## Proteome profiles of wild-type Saccharomyces cerevisiae and strains engineered for starch-like glucan synthesis

Baker's yeast of the CEN.PK113-11C background was grown overnight in glucose medium and then for 3 h in galactose medium, which induces the introduced genes. Strain 29 carries Arabidopsis starch synthases SS1 to SS4, branching enzymes BE2 and BE3, and the isoamylase subunits ISA1 and ISA2. It also carries an E. coli ADP-glucose pyrophosphorylase (glgC) that supplies the ADP-glucose these plant enzymes use, and it makes insoluble, starch-like granules. Strain 48A is an engineered strain that makes no glucans, and strains 362.1 and 363.1 are further engineered derivatives whose exact genotypes are given in the associated publication.

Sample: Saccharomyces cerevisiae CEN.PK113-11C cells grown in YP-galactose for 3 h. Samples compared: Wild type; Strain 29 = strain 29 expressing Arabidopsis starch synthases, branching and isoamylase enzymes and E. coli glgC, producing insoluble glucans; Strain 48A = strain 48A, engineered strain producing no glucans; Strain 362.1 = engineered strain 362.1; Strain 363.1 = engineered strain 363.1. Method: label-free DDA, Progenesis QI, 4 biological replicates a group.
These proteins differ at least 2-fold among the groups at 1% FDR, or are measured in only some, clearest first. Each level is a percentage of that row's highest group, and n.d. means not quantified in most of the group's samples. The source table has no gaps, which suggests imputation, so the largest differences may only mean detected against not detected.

Gene	Wild type	Strain 29	Strain 48A	Strain 362.1	Strain 363.1
AtISA2	2	82	100	2	2
AtSS3	2	80	100	2	3
AtSS2_o-FLAG	3	85	100	3	3
AtSS4	3	75	100	4	4
AtBE3_o	2	100	85	2	2
AtISA1	4	69	100	4	4
CENPK1137D_1455	4	85	100	5	4
EcGlgC-TM-HA_o	7	100	7	87	97
CENPK1137D_3646	100	2	2	2	2
AtSS1	7	87	100	7	8
CENPK1137D_1851	66	8	8	100	90
CENPK1137D_3398	100	3	3	4	4
CENPK1137D_1167	45	99	100	46	10
CENPK1137D_633	100	1	3	<1	1
CENPK1137D_4855	16	100	60	7	3
CENPK1137D_4516	21	4	3	38	100
CENPK1137D_4635	37	100	83	31	4
CENPK1137D_5045	80	100	81	11	10
CENPK1137D_906	12	100	7	5	5
CENPK1137D_3713	39	100	80	49	10
CENPK1137D_428	50	100	79	10	44
CENPK1137D_2504	53	88	100	53	10
CENPK1137D_1055	56	14	39	100	93
CENPK1137D_1521	13	100	17	13	12
CENPK1137D_3279	34	100	59	12	46
CENPK1137D_3310	32	100	44	23	32
CENPK1137D_784	43	100	90	32	28
CENPK1137D_2120	26	75	100	27	25
CENPK1137D_3810	24	100	10	73	30
CENPK1137D_1214	26	100	80	30	37
CENPK1137D_4521	18	17	20	19	100
CENPK1137D_4522	30	29	30	27	100
CENPK1137D_1174	100	39	39	95	96
CENPK1137D_2713	32	100	89	42	38
CENPK1137D_1962	32	100	81	30	36
AAH1	57	86	100	35	40
CENPK1137D_1200	100	68	27	83	96
CENPK1137D_4363	13	100	13	17	15
CENPK1137D_1051	34	100	33	29	22
MET3	46	100	59	29	59
CENPK1137D_746	100	49	26	75	82
CENPK1137D_1527	35	100	92	45	33
CENPK1137D_3456	49	100	62	37	50
CENPK1137D_676	52	100	70	41	58
CENPK1137D_1611	30	100	26	25	32
CENPK1137D_3141	96	30	73	82	100
CENPK1137D_3348	52	100	91	43	31
CENPK1137D_3068	36	77	100	43	43
CENPK1137D_3859	44	91	100	39	46
CENPK1137D_3400	68	33	33	100	91
CENPK1137D_5006	44	100	57	51	42
AtBE2_o	42	86	100	48	42
CENPK1137D_86	49	41	100	31	35
CENPK1137D_363	92	100	95	47	54
CENPK1137D_5100	97	56	42	90	100
CENPK1137D_3469	41	100	68	52	46
CENPK1137D_1888	58	100	81	64	44
CENPK1137D_4519	34	24	26	24	100
CENPK1137D_3475	44	100	84	51	54
CENPK1137D_3054	54	100	38	62	43
CENPK1137D_3994	82	43	34	91	100
CENPK1137D_2071	88	54	47	100	92
CENPK1137D_3314	48	100	87	48	41
CENPK1137D_4858	48	100	87	48	41
CENPK1137D_4639	42	100	25	66	56
CENPK1137D_993	61	88	100	57	34
CENPK1137D_3272	45	100	84	54	46
CENPK1137D_4732	63	90	33	100	67
CENPK1137D_4473	63	100	76	47	54
CENPK1137D_4559	51	100	94	45	47
CENPK1137D_40	74	100	88	37	45
CENPK1137D_1009	57	100	64	43	65
CENPK1137D_5141	93	100	59	43	64
CENPK1137D_2980	46	79	34	100	67
CENPK1137D_3804	51	100	47	54	49
CENPK1137D_1434	61	100	81	45	72
CENPK1137D_3397	53	100	45	70	68
CENPK1137D_2490	44	100	55	39	43
CENPK1137D_2931	54	100	49	52	53
CENPK1137D_314	84	46	73	100	94
CENPK1137D_1366	72	67	37	100	94
CENPK1137D_5368	38	100	57	50	34
CENPK1137D_2248	100	71	37	95	92
CENPK1137D_4345	79	56	49	100	92
CENPK1137D_1163	100	96	41	36	53
CENPK1137D_2919	55	100	72	49	52
CENPK1137D_5429	100	91	47	59	62
CENPK1137D_1642	36	65	45	99	100
CENPK1137D_1152	59	100	79	30	41
CENPK1137D_4240	45	50	41	100	81
CENPK1137D_4633	58	100	36	81	60
CENPK1137D_3011	52	100	44	64	51
CENPK1137D_4549	83	66	42	100	73
CENPK1137D_203	51	100	69	41	43
CENPK1137D_362	52	100	40	48	50
CENPK1137D_672	45	79	100	70	63
CENPK1137D_1714	75	75	100	45	60
CENPK1137D_4681	100	46	46	96	88
CENPK1137D_3282	63	51	44	100	92
CENPK1137D_1528	70	83	42	100	70
CENPK1137D_3368	52	72	48	100	61
CENPK1137D_3389	64	67	47	100	95
CENPK1137D_2705	63	58	48	100	78
CENPK1137D_3346	100	39	84	72	76
CENPK1137D_4850	100	53	47	55	68
CENPK1137D_3305	82	100	49	70	83
CENPK1137D_1817	42	91	100	54	49
CENPK1137D_2290	76	61	37	100	77
CENPK1137D_5128	74	85	47	100	88
CENPK1137D_4483	94	48	100	90	88
CENPK1137D_3153	60	100	48	72	65
CENPK1137D_3385	50	58	63	100	80
CENPK1137D_2732	67	64	100	54	47
CENPK1137D_4714	64	100	48	66	63
CENPK1137D_1201	74	47	52	89	100

Most of the Arabidopsis starch enzymes (SS1 to SS4, BE3, ISA1, ISA2) are high in strains 29 and 48A and near baseline in the other strains. The E. coli pyrophosphorylase is high in strains 29, 362.1 and 363.1 but low in 48A, which fits 48A making no glucan because it lacks an ADP-glucose supply. The yeast's own glycogen synthases and glycogen branching enzyme are high only in wild type, and glycogen phosphorylase is low in strains 29 and 48A, reflecting loci that were replaced during strain construction.